Longissimus dorsi muscle proteome of large- and small-bodied Lijiang pigs at birth and at 6 months (1 to 173 of 1386)

Lijiang pigs are an indigenous Chinese breed that includes a large-bodied, fast-growing type and a small-bodied, slow-growing type, so growth can be compared within one breed. Longissimus dorsi muscle was collected from newborn (0-month) and 6-month-old animals of each type. The proteins were measured by label-free data-independent acquisition mass spectrometry. The 6-month-old animals of the two types came from different full-sibling families.

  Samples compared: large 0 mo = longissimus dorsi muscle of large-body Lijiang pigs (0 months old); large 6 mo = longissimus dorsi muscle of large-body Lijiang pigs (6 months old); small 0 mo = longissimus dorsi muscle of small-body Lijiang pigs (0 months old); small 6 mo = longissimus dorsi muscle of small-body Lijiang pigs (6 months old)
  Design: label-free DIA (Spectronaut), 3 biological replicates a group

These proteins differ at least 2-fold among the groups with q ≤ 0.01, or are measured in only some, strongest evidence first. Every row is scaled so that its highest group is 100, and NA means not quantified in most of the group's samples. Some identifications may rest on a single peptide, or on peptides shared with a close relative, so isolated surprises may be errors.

  ACTN3, actinin alpha 3 [ENSSSCP00000067659.2]; large 0 mo = <1, large 6 mo = 90, small 0 mo = 2, small 6 mo = 100
  MYBPC2, myosin binding protein C2 [ENSSSCP00000003492.5]; large 0 mo = <1, large 6 mo = 89, small 0 mo = 3, small 6 mo = 100
  LDHA, L-lactate dehydrogenase A chain [P00339]; large 0 mo = 2, large 6 mo = 91, small 0 mo = 4, small 6 mo = 100
  ENSSSCP00000027781.3, immunoglobulin like and fibronectin type III domain containing 1; large 0 mo = 1, large 6 mo = 50, small 0 mo = 2, small 6 mo = 100
  HPX, hemopexin [ENSSSCP00000015556.3]; large 0 mo = 2, large 6 mo = 100, small 0 mo = 5, small 6 mo = 69
  ENSSSCP00000069687.2; large 0 mo = 2, large 6 mo = 100, small 0 mo = 3, small 6 mo = 38
  PFKM, phosphofructokinase, muscle [ENSSSCP00000031975.1]; large 0 mo = 4, large 6 mo = 100, small 0 mo = 8, small 6 mo = 93
  PYGM, glycogen phosphorylase, muscle associated [ENSSSCP00000069027.1]; large 0 mo = 4, large 6 mo = 94, small 0 mo = 7, small 6 mo = 100
  GPD1, glycerol-3-phosphate dehydrogenase 1 [ENSSSCP00000054712.2]; large 0 mo = 4, large 6 mo = 95, small 0 mo = 8, small 6 mo = 100
  MYH4, Myosin-4 [Q9TV62]; large 0 mo = 1, large 6 mo = 100, small 0 mo = 2, small 6 mo = 98
  GAPDH, Glyceraldehyde-3-phosphate dehydrogenase [P00355]; large 0 mo = 4, large 6 mo = 98, small 0 mo = 5, small 6 mo = 100
  ENO3, enolase 3 [ENSSSCP00000070172.2]; large 0 mo = 4, large 6 mo = 98, small 0 mo = 8, small 6 mo = 100
  PGAM2, phosphoglycerate mutase 2 [ENSSSCP00000017710.2]; large 0 mo = 3, large 6 mo = 71, small 0 mo = 7, small 6 mo = 100
  GAPDH, glyceraldehyde-3-phosphate dehydrogenase [ENSSSCP00000033827.3]; large 0 mo = 4, large 6 mo = 100, small 0 mo = 9, small 6 mo = 98
  AMPD1, adenosine monophosphate deaminase 1 [ENSSSCP00000076262.1]; large 0 mo = 4, large 6 mo = 100, small 0 mo = 8, small 6 mo = 93
  PKM, pyruvate kinase M1/2 [ENSSSCP00000031204.2]; large 0 mo = 5, large 6 mo = 100, small 0 mo = 7, small 6 mo = 99
  PNPO, pyridoxamine 5'-phosphate oxidase [ENSSSCP00000053378.1]; large 0 mo = 6, large 6 mo = 56, small 0 mo = 5, small 6 mo = 100
  PHKG1, phosphorylase kinase catalytic subunit gamma 1 [ENSSSCP00000008272.3]; large 0 mo = 6, large 6 mo = 72, small 0 mo = 8, small 6 mo = 100
  CTSK, Cathepsin K [Q9GLE3]; large 0 mo = 4, large 6 mo = 100, small 0 mo = 16, small 6 mo = 82
  PHKA1, phosphorylase kinase regulatory subunit alpha 1 [ENSSSCP00000013207.3]; large 0 mo = 6, large 6 mo = 77, small 0 mo = 8, small 6 mo = 100
  GPI, Glucose-6-phosphate isomerase [P08059]; large 0 mo = 4, large 6 mo = 100, small 0 mo = 6, small 6 mo = 99
  ANKRD17, ankyrin repeat domain 17 [ENSSSCP00000033196.3]; large 0 mo = 3, large 6 mo = 100, small 0 mo = 4, small 6 mo = 75
  PDLIM7, PDZ and LIM domain 7 [ENSSSCP00000049216.2]; large 0 mo = 5, large 6 mo = 87, small 0 mo = 8, small 6 mo = 100
  ALDOA, aldolase, fructose-bisphosphate A [ENSSSCP00000052095.3]; large 0 mo = 7, large 6 mo = 96, small 0 mo = 10, small 6 mo = 100
  CMBL, carboxymethylenebutenolidase homolog [ENSSSCP00000039612.1]; large 0 mo = 7, large 6 mo = 65, small 0 mo = 12, small 6 mo = 100
  ENSSSCP00000029121.3; large 0 mo = 3, large 6 mo = 51, small 0 mo = 12, small 6 mo = 100
  PHKB, phosphorylase kinase regulatory subunit beta [ENSSSCP00000003064.4]; large 0 mo = 7, large 6 mo = 75, small 0 mo = 10, small 6 mo = 100
  FBP2, fructose-bisphosphatase 2 [ENSSSCP00000011674.3]; large 0 mo = 6, large 6 mo = 100, small 0 mo = 9, small 6 mo = 96
  GYG1, glycogenin 1 [ENSSSCP00000035259.1]; large 0 mo = 6, large 6 mo = 100, small 0 mo = 5, small 6 mo = 51
  CP, ceruloplasmin [ENSSSCP00000012471.4]; large 0 mo = NA, large 6 mo = 100, small 0 mo = 5, small 6 mo = 65
  ENSSSCP00000039213.1; large 0 mo = 4, large 6 mo = 44, small 0 mo = 10, small 6 mo = 100
  AK1, Adenylate kinase isoenzyme 1 [P00571]; large 0 mo = 6, large 6 mo = 78, small 0 mo = 7, small 6 mo = 100
  PGK1, phosphoglycerate kinase 1 [ENSSSCP00000013238.3]; large 0 mo = 7, large 6 mo = 84, small 0 mo = 11, small 6 mo = 100
  CKM, creatine kinase, M-type [ENSSSCP00000070358.1]; large 0 mo = 8, large 6 mo = 99, small 0 mo = 17, small 6 mo = 100
  BRF2, BRF2 RNA polymerase III transcription initiation factor subunit [ENSSSCP00000048101.1]; large 0 mo = 9, large 6 mo = 100, small 0 mo = 5, small 6 mo = 41
  ENSSSCP00000005884.2; large 0 mo = 100, large 6 mo = 9, small 0 mo = 90, small 6 mo = 5
  ENSSSCP00000081261.1; large 0 mo = 3, large 6 mo = 100, small 0 mo = 15, small 6 mo = 50
  ENSSSCP00000053992.2, protein O-fucosyltransferase 2; large 0 mo = 6, large 6 mo = 100, small 0 mo = 2, small 6 mo = NA
  ME1, malic enzyme 1 [ENSSSCP00000060641.1]; large 0 mo = 5, large 6 mo = 83, small 0 mo = 6, small 6 mo = 100
  TPI1, triosephosphate isomerase 1 [ENSSSCP00000000730.3]; large 0 mo = 7, large 6 mo = 83, small 0 mo = 13, small 6 mo = 100
  AKR1C8, aldo-keto reductase family 1 member C8 [ENSSSCP00000078818.1]; large 0 mo = 2, large 6 mo = 11, small 0 mo = 10, small 6 mo = 100
  ENSSSCP00000032672.1; large 0 mo = 2, large 6 mo = 41, small 0 mo = 2, small 6 mo = 100
  CA13, carbonic anhydrase 13 [ENSSSCP00000006553.4]; large 0 mo = 5, large 6 mo = 100, small 0 mo = 7, small 6 mo = 95
  CA3, Carbonic anhydrase 3 [Q5S1S4]; large 0 mo = 8, large 6 mo = 100, small 0 mo = 10, small 6 mo = 91
  ENO2, enolase 2 [ENSSSCP00000078531.1]; large 0 mo = 5, large 6 mo = 100, small 0 mo = 6, small 6 mo = 87
  FMOD, fibromodulin [ENSSSCP00000016193.3]; large 0 mo = 84, large 6 mo = 3, small 0 mo = 100, small 6 mo = 1
  ALB, albumin [ENSSSCP00000034783.2]; large 0 mo = 6, large 6 mo = 100, small 0 mo = 27, small 6 mo = 87
  PGM2L1, phosphoglucomutase 2 like 1 [ENSSSCP00000015757.3]; large 0 mo = 11, large 6 mo = 75, small 0 mo = 9, small 6 mo = 100
  ENSSSCP00000034747.2; large 0 mo = 3, large 6 mo = 77, small 0 mo = 34, small 6 mo = 100
  RFK, riboflavin kinase [ENSSSCP00000043147.2]; large 0 mo = 2, large 6 mo = 100, small 0 mo = 8, small 6 mo = 91
  ENSSSCP00000078011.1; large 0 mo = 1, large 6 mo = 36, small 0 mo = 47, small 6 mo = 100
  ENSSSCP00000000313.5, protein phosphatase 1 regulatory inhibitor subunit 1A; large 0 mo = 9, large 6 mo = 100, small 0 mo = 19, small 6 mo = 90
  ENSSSCP00000031402.2; large 0 mo = 3, large 6 mo = 18, small 0 mo = 3, small 6 mo = 100
  BACH2, BTB domain and CNC homolog 2 [ENSSSCP00000033783.2]; large 0 mo = 4, large 6 mo = 66, small 0 mo = 8, small 6 mo = 100
  RABGGTA, Geranylgeranyl transferase type-2 subunit alpha [A5A779]; large 0 mo = 11, large 6 mo = 94, small 0 mo = 12, small 6 mo = 100
  ENSSSCP00000003528.2, myeloid associated differentiation marker; large 0 mo = 100, large 6 mo = 16, small 0 mo = 77, small 6 mo = 11
  LRRC20, leucine rich repeat containing 20 [ENSSSCP00000040161.1]; large 0 mo = 13, large 6 mo = 100, small 0 mo = 15, small 6 mo = 73
  MYH1, myosin heavy chain 1 [ENSSSCP00000019077.5]; large 0 mo = 11, large 6 mo = 89, small 0 mo = 20, small 6 mo = 100
  ENSSSCP00000014864.3; large 0 mo = 5, large 6 mo = 91, small 0 mo = 10, small 6 mo = 100
  ENSSSCP00000063945.1, protein phosphatase 1 regulatory inhibitor subunit 1A; large 0 mo = 10, large 6 mo = 100, small 0 mo = 20, small 6 mo = 93
  MYOZ1, Myozenin-1 [Q4PS85]; large 0 mo = 11, large 6 mo = 82, small 0 mo = 22, small 6 mo = 100
  MYOZ3, myozenin 3 [ENSSSCP00000033855.1]; large 0 mo = 7, large 6 mo = 100, small 0 mo = 13, small 6 mo = 73
  CASQ1, calsequestrin 1 [ENSSSCP00000006813.2]; large 0 mo = 11, large 6 mo = 98, small 0 mo = 22, small 6 mo = 100
  ENSSSCP00000068465.2; large 0 mo = 9, large 6 mo = 96, small 0 mo = 11, small 6 mo = 100
  ENSSSCP00000045653.2; large 0 mo = 5, large 6 mo = 100, small 0 mo = 32, small 6 mo = 83
  SCRN2, secernin 2 [ENSSSCP00000018569.3]; large 0 mo = 12, large 6 mo = 49, small 0 mo = 63, small 6 mo = 100
  TNNT3, troponin T3, fast skeletal type [ENSSSCP00000040897.3]; large 0 mo = 6, large 6 mo = 61, small 0 mo = 12, small 6 mo = 100
  TPM1, tropomyosin 1 [ENSSSCP00000051404.3]; large 0 mo = 9, large 6 mo = 69, small 0 mo = 16, small 6 mo = 100
  COL12A1, collagen type XII alpha 1 chain [ENSSSCP00000004838.3]; large 0 mo = 70, large 6 mo = 3, small 0 mo = 100, small 6 mo = 2
  UBE2V1, ubiquitin conjugating enzyme E2 V1 [ENSSSCP00000022959.1]; large 0 mo = 9, large 6 mo = 66, small 0 mo = 21, small 6 mo = 100
  ENSSSCP00000002001.2; large 0 mo = 100, large 6 mo = 9, small 0 mo = 55, small 6 mo = 12
  PRR33, proline rich 33 [ENSSSCP00000056947.1]; large 0 mo = 12, large 6 mo = 82, small 0 mo = 18, small 6 mo = 100
  SLC37A4, solute carrier family 37 member 4 [ENSSSCP00000059301.2]; large 0 mo = 7, large 6 mo = 75, small 0 mo = 10, small 6 mo = 100
  MYOM2, myomesin 2 [ENSSSCP00000040201.3]; large 0 mo = 13, large 6 mo = 99, small 0 mo = 20, small 6 mo = 100
  ENSSSCP00000002694.5; large 0 mo = 8, large 6 mo = 95, small 0 mo = 5, small 6 mo = 100
  STARD10, StAR related lipid transfer domain containing 10 [ENSSSCP00000039211.2]; large 0 mo = 11, large 6 mo = 43, small 0 mo = 16, small 6 mo = 100
  ENSSSCP00000032358.2, dual specificity phosphatase 13; large 0 mo = 12, large 6 mo = 90, small 0 mo = 8, small 6 mo = 100
  SMPDL3B, sphingomyelin phosphodiesterase acid like 3B [ENSSSCP00000003886.3]; large 0 mo = 11, large 6 mo = 54, small 0 mo = 21, small 6 mo = 100
  CA2, carbonic anhydrase 2 [ENSSSCP00000006550.3]; large 0 mo = 4, large 6 mo = 61, small 0 mo = 5, small 6 mo = 100
  ACYP2, acylphosphatase 2 [ENSSSCP00000021583.2]; large 0 mo = 15, large 6 mo = 88, small 0 mo = 17, small 6 mo = 100
  ENSSSCP00000002690.4; large 0 mo = 7, large 6 mo = 67, small 0 mo = 7, small 6 mo = 100
  SELENOW, selenoprotein W [ENSSSCP00000045228.2]; large 0 mo = 7, large 6 mo = 65, small 0 mo = 10, small 6 mo = 100
  KERA, keratocan [ENSSSCP00000000979.4]; large 0 mo = 73, large 6 mo = 5, small 0 mo = 100, small 6 mo = 2
  ENSSSCP00000071951.2; large 0 mo = 7, large 6 mo = 50, small 0 mo = 6, small 6 mo = 100
  TMOD4, tropomodulin 4 [ENSSSCP00000007072.5]; large 0 mo = 14, large 6 mo = 91, small 0 mo = 21, small 6 mo = 100
  ASB2, ankyrin repeat and SOCS box containing 2 [ENSSSCP00000037069.1]; large 0 mo = 7, large 6 mo = 100, small 0 mo = 6, small 6 mo = 94
  FHOD1, formin homology 2 domain containing 1 [ENSSSCP00000075871.1]; large 0 mo = 15, large 6 mo = 92, small 0 mo = 22, small 6 mo = 100
  ADSS1, adenylosuccinate synthase 1 [ENSSSCP00000065667.1]; large 0 mo = 14, large 6 mo = 100, small 0 mo = 25, small 6 mo = 100
  CHD8, chromodomain helicase DNA binding protein 8 [ENSSSCP00000035899.1]; large 0 mo = 6, large 6 mo = 100, small 0 mo = 55, small 6 mo = 85
  GBP1, guanylate binding protein 1 [ENSSSCP00000059373.2]; large 0 mo = 7, large 6 mo = 46, small 0 mo = 5, small 6 mo = 100
  ENSSSCP00000016605.4; large 0 mo = 11, large 6 mo = 100, small 0 mo = 15, small 6 mo = 43
  LDHD, lactate dehydrogenase D [ENSSSCP00000002927.4]; large 0 mo = 12, large 6 mo = 100, small 0 mo = 26, small 6 mo = 66
  MAPT, microtubule associated protein tau [ENSSSCP00000031628.3]; large 0 mo = 14, large 6 mo = 96, small 0 mo = 14, small 6 mo = 100
  COX7A2, cytochrome c oxidase subunit 7A2 [ENSSSCP00000004833.2]; large 0 mo = 100, large 6 mo = 8, small 0 mo = 72, small 6 mo = 10
  AMPD3, adenosine monophosphate deaminase 3 [ENSSSCP00000033442.2]; large 0 mo = 12, large 6 mo = 100, small 0 mo = 14, small 6 mo = 94
  ENSSSCP00000010712.5; large 0 mo = 4, large 6 mo = 100, small 0 mo = 28, small 6 mo = 99
  ACTA1, Actin, alpha skeletal muscle [P68137]; large 0 mo = 15, large 6 mo = 79, small 0 mo = 26, small 6 mo = 100
  ATP2A1, ATPase sarcoplasmic/endoplasmic reticulum Ca2+ transporting 1 [ENSSSCP00000045878.3]; large 0 mo = 14, large 6 mo = 100, small 0 mo = 23, small 6 mo = 89
  ENSSSCP00000003044.3; large 0 mo = 8, large 6 mo = 100, small 0 mo = 7, small 6 mo = 22
  PLIN2, perilipin 2 [ENSSSCP00000073029.1]; large 0 mo = 100, large 6 mo = 8, small 0 mo = 72, small 6 mo = 17
  PRKAG3, protein kinase AMP-activated non-catalytic subunit gamma 3 [ENSSSCP00000017163.3]; large 0 mo = 12, large 6 mo = 97, small 0 mo = 11, small 6 mo = 100
  ADSL, adenylosuccinate lyase [ENSSSCP00000000082.4]; large 0 mo = 16, large 6 mo = 69, small 0 mo = 32, small 6 mo = 100
  PTER, phosphotriesterase related [ENSSSCP00000026944.2]; large 0 mo = 13, large 6 mo = 64, small 0 mo = 16, small 6 mo = 100
  RYR1, ryanodine receptor 1 [ENSSSCP00000077900.1]; large 0 mo = 15, large 6 mo = 80, small 0 mo = 27, small 6 mo = 100
  CASQ2, calsequestrin 2 [ENSSSCP00000077059.1]; large 0 mo = 80, large 6 mo = 11, small 0 mo = 100, small 6 mo = 20
  BPGM, bisphosphoglycerate mutase [ENSSSCP00000054034.1]; large 0 mo = 8, large 6 mo = 100, small 0 mo = 9, small 6 mo = 97
  ENSSSCP00000046727.3; large 0 mo = 4, large 6 mo = 100, small 0 mo = 43, small 6 mo = 49
  ENSSSCP00000035393.2; large 0 mo = 18, large 6 mo = 100, small 0 mo = 23, small 6 mo = 94
  ENSSSCP00000029922.3; large 0 mo = 13, large 6 mo = 100, small 0 mo = 23, small 6 mo = 93
  MYL11, myosin light chain 11 [ENSSSCP00000008328.2]; large 0 mo = 12, large 6 mo = 87, small 0 mo = 25, small 6 mo = 100
  ENSSSCP00000074600.1; large 0 mo = 18, large 6 mo = 100, small 0 mo = 23, small 6 mo = 95
  MT2A, Metallothionein-2A [P79379]; large 0 mo = 100, large 6 mo = 10, small 0 mo = 68, small 6 mo = 21
  ENSSSCP00000058104.2; large 0 mo = 18, large 6 mo = 100, small 0 mo = 22, small 6 mo = 90
  ENSSSCP00000035282.3, eukaryotic translation elongation factor 1 alpha 1; large 0 mo = 100, large 6 mo = 17, small 0 mo = 62, small 6 mo = 16
  IGHM, immunoglobulin heavy constant mu [ENSSSCP00000044822.3]; large 0 mo = 6, large 6 mo = 100, small 0 mo = 13, small 6 mo = 53
  GAMT, guanidinoacetate N-methyltransferase [ENSSSCP00000035097.1]; large 0 mo = 11, large 6 mo = 100, small 0 mo = 17, small 6 mo = 57
  CAPN3, calpain 3 [ENSSSCP00000066545.2]; large 0 mo = 20, large 6 mo = 73, small 0 mo = 19, small 6 mo = 100
  EML1, EMAP like 1 [ENSSSCP00000059702.1]; large 0 mo = 19, large 6 mo = 100, small 0 mo = 18, small 6 mo = 95
  ENO1, enolase 1 [ENSSSCP00000047291.1]; large 0 mo = 17, large 6 mo = 75, small 0 mo = 26, small 6 mo = 100
  SPR, sepiapterin reductase [ENSSSCP00000032071.3]; large 0 mo = 19, large 6 mo = 70, small 0 mo = 24, small 6 mo = 100
  AGL, amylo-alpha-1, 6-glucosidase, 4-alpha-glucanotransferase [ENSSSCP00000032779.3]; large 0 mo = 18, large 6 mo = 91, small 0 mo = 17, small 6 mo = 100
  ENSSSCP00000012908.6; large 0 mo = 9, large 6 mo = 100, small 0 mo = 15, small 6 mo = 81
  OCRL, OCRL inositol polyphosphate-5-phosphatase [ENSSSCP00000013449.4]; large 0 mo = NA, large 6 mo = 100, small 0 mo = 4, small 6 mo = 38
  TRDN, triadin [ENSSSCP00000068792.1]; large 0 mo = 12, large 6 mo = 67, small 0 mo = 26, small 6 mo = 100
  ENSSSCP00000057814.3; large 0 mo = 13, large 6 mo = 100, small 0 mo = 27, small 6 mo = 97
  ENSSSCP00000017116.5, myosin light chain 1; large 0 mo = 17, large 6 mo = 83, small 0 mo = 26, small 6 mo = 100
  LRRC2, leucine rich repeat containing 2 [ENSSSCP00000023035.2]; large 0 mo = 15, large 6 mo = 67, small 0 mo = 18, small 6 mo = 100
  MYOM1, myomesin 1 [ENSSSCP00000021846.2]; large 0 mo = 20, large 6 mo = 88, small 0 mo = 27, small 6 mo = 100
  ENSSSCP00000052902.2, LIM domain binding 3; large 0 mo = 17, large 6 mo = 92, small 0 mo = 25, small 6 mo = 100
  TNNI2, troponin I2, fast skeletal type [ENSSSCP00000042975.1]; large 0 mo = 14, large 6 mo = 89, small 0 mo = 23, small 6 mo = 100
  ENSSSCP00000075205.1; large 0 mo = 17, large 6 mo = 71, small 0 mo = 24, small 6 mo = 100
  HACD1, 3-hydroxyacyl-CoA dehydratase 1 [ENSSSCP00000034651.1]; large 0 mo = 17, large 6 mo = 75, small 0 mo = 27, small 6 mo = 100
  ENSSSCP00000079403.1; large 0 mo = 6, large 6 mo = 82, small 0 mo = 45, small 6 mo = 100
  RCC1L, RCC1 like [ENSSSCP00000008249.4]; large 0 mo = 8, large 6 mo = 48, small 0 mo = 10, small 6 mo = 100
  GRHPR, glyoxylate and hydroxypyruvate reductase [ENSSSCP00000005741.3]; large 0 mo = 16, large 6 mo = 55, small 0 mo = 20, small 6 mo = 100
  DHDH, Trans-1,2-dihydrobenzene-1,2-diol dehydrogenase [Q9TV69]; large 0 mo = 30, large 6 mo = 100, small 0 mo = 19, small 6 mo = 39
  CAPZB, capping actin protein of muscle Z-line subunit beta [ENSSSCP00000003793.3]; large 0 mo = 21, large 6 mo = 96, small 0 mo = 27, small 6 mo = 100
  NES, nestin [ENSSSCP00000025811.3]; large 0 mo = 100, large 6 mo = 12, small 0 mo = 29, small 6 mo = 9
  ECI2, enoyl-CoA delta isomerase 2 [ENSSSCP00000001070.3]; large 0 mo = 100, large 6 mo = 58, small 0 mo = 78, small 6 mo = 15
  FETUB, fetuin B [ENSSSCP00000012571.3]; large 0 mo = 100, large 6 mo = 18, small 0 mo = 20, small 6 mo = 10
  ENSSSCP00000065907.1; large 0 mo = 18, large 6 mo = 98, small 0 mo = 24, small 6 mo = 100
  PLCH1, phospholipase C eta 1 [ENSSSCP00000022792.3]; large 0 mo = 17, large 6 mo = 100, small 0 mo = 24, small 6 mo = 88
  PPP1R14C, protein phosphatase 1 regulatory inhibitor subunit 14C [ENSSSCP00000072933.1]; large 0 mo = 9, large 6 mo = 77, small 0 mo = 12, small 6 mo = 100
  ILF2, interleukin enhancer binding factor 2 [ENSSSCP00000030729.1]; large 0 mo = 100, large 6 mo = 19, small 0 mo = 74, small 6 mo = 29
  ENSSSCP00000067472.1, trans-2,3-enoyl-CoA reductase; large 0 mo = 19, large 6 mo = 88, small 0 mo = 28, small 6 mo = 100
  FSCN1, fascin actin-bundling protein 1 [ENSSSCP00000024567.3]; large 0 mo = 100, large 6 mo = 26, small 0 mo = 74, small 6 mo = 20
  ENSSSCP00000035155.2; large 0 mo = 11, large 6 mo = 100, small 0 mo = 48, small 6 mo = 92
  ENSSSCP00000018662.4; large 0 mo = 15, large 6 mo = 55, small 0 mo = 14, small 6 mo = 100
  MSH4, mutS homolog 4 [ENSSSCP00000004084.2]; large 0 mo = 20, large 6 mo = 87, small 0 mo = 20, small 6 mo = 100
  NT5C1A, 5'-nucleotidase, cytosolic IA [ENSSSCP00000072840.1]; large 0 mo = 13, large 6 mo = 100, small 0 mo = 31, small 6 mo = 54
  COL1A1, collagen type I alpha 1 chain [ENSSSCP00000037874.1]; large 0 mo = 70, large 6 mo = 16, small 0 mo = 100, small 6 mo = 6
  ENSSSCP00000074097.1; large 0 mo = 13, large 6 mo = 100, small 0 mo = 15, small 6 mo = 74
  ENSSSCP00000079934.1; large 0 mo = 21, large 6 mo = 100, small 0 mo = 31, small 6 mo = 100
  AHSG, alpha 2-HS glycoprotein [ENSSSCP00000012570.3]; large 0 mo = 100, large 6 mo = 18, small 0 mo = 43, small 6 mo = 15
  ENSSSCP00000009586.3; large 0 mo = 19, large 6 mo = 68, small 0 mo = 33, small 6 mo = 100
  NIT1, nitrilase 1 [ENSSSCP00000038506.3]; large 0 mo = 21, large 6 mo = 77, small 0 mo = 22, small 6 mo = 100
  HYI, hydroxypyruvate isomerase (putative) [ENSSSCP00000004258.4]; large 0 mo = 100, large 6 mo = 21, small 0 mo = 93, small 6 mo = 14
  PYCR1, pyrroline-5-carboxylate reductase 1 [ENSSSCP00000037356.1]; large 0 mo = 87, large 6 mo = 38, small 0 mo = 100, small 6 mo = 7
  PHKA2, phosphorylase kinase regulatory subunit alpha 2 [ENSSSCP00000051742.1]; large 0 mo = 18, large 6 mo = 100, small 0 mo = 21, small 6 mo = 100
  ENSSSCP00000080759.1; large 0 mo = 100, large 6 mo = 8, small 0 mo = 81, small 6 mo = NA
  ENSSSCP00000044679.1; large 0 mo = 100, large 6 mo = 18, small 0 mo = 100, small 6 mo = 19
  MACROD1, mono-ADP ribosylhydrolase 1 [ENSSSCP00000013870.3]; large 0 mo = 23, large 6 mo = 100, small 0 mo = 21, small 6 mo = 80
  CAMK2G, calcium/calmodulin dependent protein kinase II gamma [ENSSSCP00000035597.2]; large 0 mo = 21, large 6 mo = 100, small 0 mo = 28, small 6 mo = 100
  R3HDM2, R3H domain containing 2 [ENSSSCP00000019436.2]; large 0 mo = 21, large 6 mo = 74, small 0 mo = 32, small 6 mo = 100
  CKMT2, creatine kinase, mitochondrial 2 [ENSSSCP00000063621.1]; large 0 mo = 22, large 6 mo = 100, small 0 mo = 45, small 6 mo = 98
  FUBP1, far upstream element binding protein 1 [ENSSSCP00000040241.3]; large 0 mo = 100, large 6 mo = 25, small 0 mo = 80, small 6 mo = 20
  YWHAQ, tyrosine 3-monooxygenase/tryptophan 5-monooxygenase activation protein theta [ENSSSCP00000063565.1]; large 0 mo = 100, large 6 mo = 27, small 0 mo = 69, small 6 mo = 20
  CAPZA2, F-actin-capping protein subunit alpha-2 [Q29221]; large 0 mo = 24, large 6 mo = 92, small 0 mo = 29, small 6 mo = 100
  ENSSSCP00000078826.1; large 0 mo = 8, large 6 mo = 93, small 0 mo = 50, small 6 mo = 100
  CACNA1S, calcium voltage-gated channel subunit alpha1 S [ENSSSCP00000024040.3]; large 0 mo = 24, large 6 mo = 81, small 0 mo = 36, small 6 mo = 100
  USP6NL, USP6 N-terminal like [ENSSSCP00000011860.4]; large 0 mo = 16, large 6 mo = 84, small 0 mo = 38, small 6 mo = 100
  GPX4, Phospholipid hydroperoxide glutathione peroxidase [P36968]; large 0 mo = 24, large 6 mo = 80, small 0 mo = 24, small 6 mo = 100
  HSF4, heat shock transcription factor 4 [ENSSSCP00000049979.2]; large 0 mo = 18, large 6 mo = 89, small 0 mo = 19, small 6 mo = 100

Fast-twitch glycolytic muscle proteins are scarce in newborn muscle and peak at 6 months in both body types, consistent with postnatal maturation of this muscle toward glycolytic fibres. These include ACTN3, MYBPC2, MYH4, PFKM, PYGM, phosphorylase kinase subunits, LDHA, ENO3 and PGAM2. Hemopexin, a plasma protein, also rises with age, so differences in blood content may contribute to some rows.